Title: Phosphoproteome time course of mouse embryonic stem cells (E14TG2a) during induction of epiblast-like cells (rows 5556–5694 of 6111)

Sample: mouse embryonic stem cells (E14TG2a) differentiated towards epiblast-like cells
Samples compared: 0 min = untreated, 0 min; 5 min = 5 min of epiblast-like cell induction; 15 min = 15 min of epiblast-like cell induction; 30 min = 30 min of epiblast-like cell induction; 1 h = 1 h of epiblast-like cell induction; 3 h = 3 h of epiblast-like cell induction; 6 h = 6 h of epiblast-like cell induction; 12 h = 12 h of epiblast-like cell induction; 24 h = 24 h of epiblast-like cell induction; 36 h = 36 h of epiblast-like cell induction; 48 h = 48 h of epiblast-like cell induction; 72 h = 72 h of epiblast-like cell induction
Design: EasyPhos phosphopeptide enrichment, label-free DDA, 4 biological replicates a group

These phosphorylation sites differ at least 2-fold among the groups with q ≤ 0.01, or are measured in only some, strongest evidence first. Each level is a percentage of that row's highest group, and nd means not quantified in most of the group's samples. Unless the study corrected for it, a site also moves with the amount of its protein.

Symbol,Site,Accession,Description,0 min,5 min,15 min,30 min,1 h,3 h,6 h,12 h,24 h,36 h,48 h,72 h
Rest,S848,Q8VIG1,RE1-silencing transcription factor,96,74,85,72,67,50,58,88,100,77,63,40
Kiaa0319l,S456 and/or T459,Q8K135,Dyslexia-associated protein KIAA0319-like protein,44,nd,nd,nd,nd,100,78,74,nd,nd,nd,nd
Bag6,S1103,Q9Z1R2,Large proline-rich protein BAG6,47,51,47,66,56,47,52,46,75,100,81,65
Srrm2,S1556,Q8BTI8,Serine/arginine repetitive matrix protein 2,50,58,57,41,42,65,69,80,60,91,100,73
Kpna2,S24,P52293,Importin subunit alpha-1,49,nd,nd,nd,nd,37,42,100,92,73,52,35
Slc7a3,S617,P70423,Cationic amino acid transporter 3,nd,39,70,nd,nd,15,59,16,39,71,55,100
Hnrnph1,S104,O35737,Heterogeneous nuclear ribonucleoprotein H,53,66,66,86,89,100,75,58,49,40,56,58
Eif4b,S424,Q8BGD9,Eukaryotic translation initiation factor 4B,nd,76,9,30,32,92,nd,61,25,100,nd,nd
Impa1,S38,O55023,Inositol monophosphatase 1,93,80,77,87,100,65,65,55,63,51,39,48
Plekha7,S542,Q3UIL6,Pleckstrin homology domain-containing family A member 7,75,69,73,74,79,64,74,72,82,100,50,44
Camsap3,S827 and/or T830,Q80VC9,Calmodulin-regulated spectrin-associated protein 3,nd,75,90,100,60,nd,nd,nd,nd,40,nd,nd
Kmt2c,S3514,Q8BRH4,Histone-lysine N-methyltransferase,83,61,85,100,67,59,53,56,50,29,nd,nd
Q9CR55,S50,Q9CR55,UPF0547 protein C16orf87 homolog,40,76,63,69,82,91,100,95,66,56,53,38
Kansl1,S922,Q80TG1,KAT8 regulatory NSL complex subunit 1,44,100,77,86,93,67,59,54,65,67,55,49
Rpl15,S97,Q9CZM2,Large ribosomal subunit protein eL15,80,60,61,52,67,49,63,68,81,73,86,100
Eps15l1,S610,Q60902,Epidermal growth factor receptor substrate 15-like 1,64,100,73,48,41,nd,39,nd,43,38,35,25
Chlsn,S48,Q9CXL3,Cholesin,65,50,51,53,57,52,75,47,46,48,79,100
Plxna1,S1633,P70206,Plexin-A1,67,nd,nd,nd,nd,42,nd,nd,100,86,62,64
Gripap1,S634,Q8VD04,GRIP1-associated protein 1,41,74,58,66,51,64,64,100,99,84,69,58
Mcm2,S41,P97310,DNA replication licensing factor MCM2,42,77,64,96,88,75,66,72,84,100,97,72
Topors,S1025,Q80Z37,E3 ubiquitin-protein ligase Topors,61,81,83,100,79,78,81,80,81,100,61,42
Mrtfa,T488,Q8K4J6,Myocardin-related transcription factor A,37,nd,nd,nd,nd,nd,53,94,36,87,100,62
Plekha7,S117,Q3UIL6,Pleckstrin homology domain-containing family A member 7,100,28,54,26,nd,51,30,87,nd,nd,23,84
Shroom3,S888,Q9QXN0,Protein Shroom3,55,67,40,70,50,38,62,100,94,80,62,59
Arid5b,S1032,Q8BM75,AT-rich interactive domain-containing protein 5B,97,74,87,75,79,100,78,74,48,nd,nd,nd
Gatad2b,T121,Q8VHR5,Transcriptional repressor p66-beta,100,56,58,55,61,77,67,63,52,49,48,44
Mta3,S547,Q924K8,Metastasis-associated protein MTA3,43,50,45,46,57,50,48,47,73,100,82,47
Kansl3,S536,A2RSY1,KAT8 regulatory NSL complex subunit 3,68,46,38,45,44,38,76,75,76,65,100,70
Gorab,S82,Q8BRM2,RAB6-interacting golgin,87,48,87,65,94,100,86,81,73,43,57,56
Eme1,T13,Q8BJW7,Structure-specific endonuclease subunit EME1,48,65,79,91,97,63,45,39,57,72,64,100
Psip1,T141,Q99JF8,PC4 and SFRS1-interacting protein,56,51,52,43,58,63,55,52,73,100,76,83
Ndrg3,S335,Q9QYF9,Protein NDRG3,100,52,61,83,nd,27,22,45,36,37,25,nd
Mast2,S1252,E9Q1Q1,Microtubule-associated serine/threonine-protein kinase 2,92,66,100,27,37,nd,21,92,19,17,nd,nd
Dlc1,S162,Q9R0Z9,Rho GTPase-activating protein 7,33,44,36,40,48,64,45,100,73,35,nd,nd
Psen1,T370,P49769,Presenilin-1,58,68,39,55,54,56,67,77,81,73,77,100
Usp47,S934,Q8BY87,Ubiquitin carboxyl-terminal hydrolase 47,100,89,77,83,83,78,69,57,nd,41,64,97
Yeats2,S640,Q3TUF7,YEATS domain-containing protein 2,71,nd,50,42,47,50,58,66,68,100,nd,59
Chrac1,S122,Q9JKP8,Chromatin accessibility complex protein 1,69,69,78,100,81,67,64,53,56,40,45,58
Thrap3,S935,Q569Z6,Thyroid hormone receptor-associated protein 3,74,92,94,100,94,95,83,58,57,46,54,53
Nasp,S188,Q99MD9,Nuclear autoantigenic sperm protein,42,62,63,77,71,67,54,52,66,64,84,100
Tex2,S195,Q6ZPJ0,Testis-expressed protein 2,nd,nd,nd,nd,nd,nd,nd,nd,nd,39,nd,100
Hdac6,S43,Q9Z2V5,Protein deacetylase HDAC6,100,70,55,43,48,55,63,63,84,69,52,40
Wrn,S1045,O09053,Bifunctional 3'-5' exonuclease/ATP-dependent helicase WRN,nd,nd,nd,nd,56,nd,41,56,100,78,nd,nd
Macf1,S3887,E9PVY8,Microtubule-actin cross-linking factor 1,75,97,100,94,82,90,62,43,78,67,74,68
Ticrr,S1340,Q8BQ33,Treslin,72,45,nd,nd,nd,56,100,54,20,nd,21,31
Fcho2,S509,Q3UQN2,F-BAR domain only protein 2,83,100,67,nd,20,nd,65,26,30,49,17,nd
Mcph1,S383,Q7TT79,Microcephalin,nd,42,58,68,64,52,50,76,100,86,74,70
Prdm10,S418,Q3UTQ7,PR domain zinc finger protein 10,52,42,64,100,65,52,51,41,42,47,45,49
Kmt2b,S1883,O08550,Histone-lysine N-methyltransferase 2B,24,81,100,75,69,23,nd,nd,nd,nd,nd,nd
Prkag2,S65 and/or S71,Q91WG5,5'-AMP-activated protein kinase subunit gamma-2,100,nd,nd,nd,nd,61,40,nd,nd,nd,nd,nd
Polr2c,S124,P97760,DNA-directed RNA polymerase II subunit RPB3,73,59,57,49,53,63,67,59,73,92,100,88
Zfc3h1,S506,B2RT41,"Zinc finger, C3H1-type containing",nd,61,100,55,70,nd,44,60,52,50,27,68
Dlc1,S159,Q9R0Z9,Rho GTPase-activating protein 7,62,54,32,39,46,59,72,100,63,45,nd,nd
H1-3,T18,P43277,Histone H1.3,87,70,47,47,66,86,100,63,51,67,69,75
Ciapin1,S181,Q8WTY4,Anamorsin,49,65,41,40,52,44,58,54,74,100,97,53
Ticrr,T1358,Q8BQ33,Treslin,42,15,21,46,25,100,77,92,18,nd,34,15
Tcof1,S1263,O08784,Treacle protein,56,50,16,75,100,49,67,39,17,nd,49,49
Lat,S87,O54957,Linker for activation of T-cells family member 1,nd,47,nd,nd,nd,nd,42,nd,nd,100,nd,nd
Ubxn2b,S234,Q0KL01,UBX domain-containing protein 2B,nd,nd,nd,nd,41,nd,nd,nd,41,57,90,100
Ankrd17,S2063,Q99NH0,Ankyrin repeat domain-containing protein 17,61,59,43,56,41,39,49,62,68,100,96,59
Prp4k,S578,Q61136,Serine/threonine-protein kinase PRP4 homolog,82,46,41,71,92,89,86,97,62,68,100,100
Shroom4,S722,Q1W617,Protein Shroom4,nd,nd,nd,nd,nd,nd,nd,nd,42,56,100,78
Zc3hav1,S553,D3Z5I1,Zinc finger CCCH-type antiviral protein 1,72,60,55,40,61,80,96,100,38,19,nd,nd
Abl2,S785,Q4JIM5,Tyrosine-protein kinase ABL2,100,89,78,59,46,41,43,64,50,78,83,54
Slx9,S76 and/or S79,P58468,Ribosome biogenesis protein SLX9 homolog,49,40,44,54,55,61,58,56,48,50,51,100
Rpf1,S32,Q7TND5,Ribosome production factor 1,84,87,98,86,70,83,59,61,53,47,62,100
Rbm7,S125,Q9CQT2,RNA-binding protein 7,100,95,83,69,83,63,79,76,66,58,46,41
Zfml,S877,E9QML5,Zinc finger protein 638,nd,nd,nd,nd,nd,44,53,52,53,nd,79,100
Dmxl2,S1399,Q8BPN8,DmX-like protein 2,nd,85,100,77,47,nd,nd,nd,nd,nd,nd,nd
Tpd52,S223,Q62393,Tumor protein D52,94,72,78,100,74,70,75,67,65,45,40,39
Topors,S535 and/or S538,Q80Z37,E3 ubiquitin-protein ligase Topors,nd,67,nd,nd,nd,nd,40,97,64,100,47,nd
Gse1,S84,Q3U3C9,Genetic suppressor element 1,35,nd,nd,23,nd,40,32,69,50,57,67,100
Alms1,S2254,Q8K4E0,Centrosome-associated protein ALMS1,nd,100,86,97,75,nd,nd,nd,nd,44,nd,nd
Map1a,S899,Q9QYR6,Microtubule-associated protein 1A,nd,nd,38,nd,42,nd,61,57,62,67,100,84
Akap12,S637,Q9WTQ5,A-kinase anchor protein 12,68,52,44,52,70,61,68,100,62,65,71,96
Washc2,S538,Q6PGL7,WASH complex subunit 2,nd,78,80,100,85,74,87,nd,98,40,nd,nd
Lmtk2,S1080,Q3TYD6,Serine/threonine-protein kinase LMTK2,100,88,84,66,74,85,76,59,81,50,40,40
Spdl1,S541,Q923A2,Protein Spindly,88,100,80,99,69,69,88,57,75,78,55,40
Hsph1,S810,Q61699,Heat shock protein 105 kDa,91,74,58,43,64,62,64,55,81,100,93,90
Dot1l,Y459,Q6XZL8,"Histone-lysine N-methyltransferase, H3 lysine-79 specific",100,nd,nd,nd,nd,nd,nd,nd,nd,nd,89,41
Reep4,S152,Q8K072,Receptor expression-enhancing protein 4,100,68,54,89,77,99,85,82,76,45,77,91
Kif21b,T1239,Q9QXL1,Kinesin-like protein KIF21B,nd,nd,nd,nd,nd,nd,nd,nd,nd,nd,46,100
Bcl11a,S205,Q9QYE3,BCL11 transcription factor A,nd,nd,nd,nd,nd,nd,nd,nd,43,100,66,62
Ddx39b,S41,Q9Z1N5,Spliceosome RNA helicase Ddx39b,44,64,59,73,84,100,96,78,78,88,69,57
Ahctf1,S2198 and/or S2202,Q8CJF7,Protein ELYS,54,72,72,41,64,65,78,49,75,100,66,81
Gripap1,S631,Q8VD04,GRIP1-associated protein 1,41,74,52,66,51,62,63,100,99,85,69,58
Ap3d1,S784,O54774,AP-3 complex subunit delta-1,80,100,69,87,78,66,70,69,65,49,49,44
Epop,T67 and/or S76,Q7TNS8,Elongin BC and Polycomb repressive complex 2-associated protein,nd,100,78,46,nd,nd,nd,nd,nd,nd,nd,nd
Zdhhc5,S432,Q8VDZ4,Palmitoyltransferase ZDHHC5,100,83,69,88,84,69,72,76,64,74,55,39
Bcl3,S377,Q9Z2F6,B-cell lymphoma 3 protein homolog,100,84,68,72,71,55,40,nd,nd,nd,nd,nd
Caskin2,Y253,Q8VHK1,Caskin-2,100,63,79,99,81,78,54,42,nd,nd,nd,nd
Zzef1,S1488,Q5SSH7,Zinc finger ZZ-type and EF-hand domain-containing protein 1,25,45,32,100,60,14,nd,14,nd,nd,nd,nd
Tprn,S297,A2AI08,Taperin,95,97,100,39,55,nd,nd,nd,nd,nd,nd,nd
Smc6,S1095,Q924W5,Structural maintenance of chromosomes protein 6,77,100,91,nd,77,59,44,52,57,42,nd,nd
Srcap,S2997,A0A087WNL7,Snf2-related CREBBP activator protein,100,57,71,70,47,77,54,53,43,44,50,55
Zc3h18,S863,Q0P678,Zinc finger CCCH domain-containing protein 18,nd,nd,nd,nd,nd,nd,nd,19,21,58,100,15
Myo18a,S74,Q9JMH9,Unconventional myosin-XVIIIa,98,100,83,nd,53,91,97,98,90,43,nd,nd
Snx20,S3 and/or S9,Q9D2Y5,Sorting nexin-20,nd,100,87,79,45,nd,nd,nd,nd,nd,nd,nd
Brd9,S103,Q3UQU0,Bromodomain-containing protein 9,100,94,93,93,74,82,80,75,68,61,58,41
Taf12,T43,Q8VE65,Transcription initiation factor TFIID subunit 12,91,82,93,48,58,66,78,75,86,99,79,100
Arhgef17,S728,Q80U35,Rho guanine nucleotide exchange factor 17,nd,44,nd,42,49,52,47,nd,46,49,56,100
Epn2,S173,Q8CHU3,Epsin-2,97,100,73,83,80,79,85,93,88,85,82,44
Mrtfa,S605,Q8K4J6,Myocardin-related transcription factor A,33,94,86,nd,71,55,nd,nd,98,nd,69,100
Tmc7,S25 and/or S28,Q8C428,Transmembrane channel-like protein 7,nd,52,52,70,47,nd,79,100,44,nd,nd,nd
Reps1,S273,O54916,RalBP1-associated Eps domain-containing protein 1,52,100,83,41,nd,nd,nd,nd,nd,nd,nd,nd
Kif14,S333,L0N7N1,Kinesin-like protein KIF14,94,100,87,49,45,52,68,49,81,75,66,52
Arhgap35,S1174,Q91YM2,Rho GTPase-activating protein 35,45,53,45,100,92,61,65,78,59,98,90,93
Chaf1a,S117,Q9QWF0,Chromatin assembly factor 1 subunit A,52,57,30,23,13,nd,nd,nd,nd,nd,46,100
Bora,T368,Q8BS90,Protein aurora borealis,nd,nd,nd,43,49,47,55,66,82,100,43,nd
Smarcad1,S96,Q04692,SWI/SNF-related matrix-associated actin-dependent regulator of chromatin subfamily A containing DEAD/H box 1,63,54,59,54,62,61,69,90,70,100,83,47
Tet1,S969,Q3URK3,Methylcytosine dioxygenase TET1,62,83,100,62,59,57,40,59,72,58,57,44
Fnip2,S661,Q80TD3,Folliculin-interacting protein 2,51,49,56,63,45,62,54,87,91,100,nd,nd
Rock2,S1137,P70336,Rho-associated protein kinase 2,50,nd,78,71,59,66,65,43,53,100,81,82
Ube4b,S31,Q9ES00,Ubiquitin conjugation factor E4 B,50,95,100,88,63,46,53,44,69,88,73,75
Mafa,S342,Q8CF90,Transcription factor MafA,41,100,83,nd,nd,nd,nd,nd,nd,nd,nd,nd
Pbrm1,S353 and/or S355,Q8BSQ9,Protein polybromo-1,81,93,68,73,76,57,57,60,55,46,55,100
Usp37,S650,Q8C0R0,Ubiquitin carboxyl-terminal hydrolase 37,84,68,60,99,71,67,68,100,73,73,52,43
Pom121,S370,Q8K3Z9,Nuclear envelope pore membrane protein POM 121,93,85,85,100,71,59,45,70,78,100,86,47
Srp72,S620,F8VQC1,Signal recognition particle subunit SRP72,24,24,nd,51,60,nd,36,57,32,nd,29,100
Bod1l,S2898,E9Q6J5,Biorientation of chromosomes in cell division protein 1-like 1,44,42,nd,nd,nd,nd,70,75,67,60,86,100
Akap8,T552,Q9DBR0,A-kinase anchor protein 8,100,76,83,90,86,67,59,59,48,44,64,59
Ccnl1,S361,Q52KE7,Cyclin-L1,100,69,51,42,50,67,63,56,43,52,67,74
Rif1,S1412,Q6PR54,Telomere-associated protein RIF1,nd,nd,nd,30,nd,nd,62,100,75,nd,nd,nd
Lpin3,S220,Q99PI4,Phosphatidate phosphatase LPIN3,53,nd,32,nd,nd,nd,47,nd,nd,nd,100,79
Rb1,T364,P13405,Retinoblastoma-associated protein,26,33,27,24,27,nd,nd,nd,100,nd,24,36
Traf4,S426,Q61382,TNF receptor-associated factor 4,nd,nd,40,75,77,67,60,72,77,nd,75,100
Znf467,S340,Q8JZL0,Zinc finger protein 467,nd,nd,nd,nd,nd,nd,nd,nd,23,19,100,25
Pcm1,S1228,Q9R0L6,Pericentriolar material 1 protein,60,62,80,61,nd,100,76,58,41,54,51,56
Dnmt3b,S195,O88509,DNA (cytosine-5)-methyltransferase 3B,nd,nd,nd,nd,nd,nd,nd,nd,17,59,91,100
Stard9,S3664 and/or S3669,Q80TF6,StAR-related lipid transfer protein 9,nd,62,100,79,66,48,nd,nd,nd,nd,nd,nd
Erc2,S14,Q6PH08,ERC protein 2,40,nd,nd,nd,nd,nd,nd,100,80,42,nd,nd
Eif1ad,S135,Q3THJ3,Probable RNA-binding protein EIF1AD,58,nd,nd,nd,nd,36,40,61,66,100,63,77
Bicral,S594,Q8CHH5,BRD4-interacting chromatin-remodeling complex-associated protein-like,66,83,100,89,60,64,61,48,46,46,45,64
Scaf11,S410,E9PZM7,SR-related CTD-associated factor 11,100,64,49,64,58,63,75,92,77,77,89,87
Fip1l1,S493,D3Z4V2,Pre-mRNA 3'-end-processing factor FIP1,68,51,46,80,78,78,71,76,69,72,89,100
Znf467,T76,Q8JZL0,Zinc finger protein 467,nd,nd,nd,nd,nd,nd,nd,nd,28,62,100,87
Lrch1,S520,P62046,Leucine-rich repeat and calponin homology domain-containing protein 1,63,78,84,20,100,77,nd,nd,nd,53,nd,nd
Srsf1,S234 and/or S238,Q6PDM2,Serine/arginine-rich splicing factor 1,nd,81,79,nd,nd,13,64,68,59,85,61,100
Yju2,S312,Q9D6J3,Splicing factor YJU2,94,43,54,64,82,80,82,83,57,45,80,100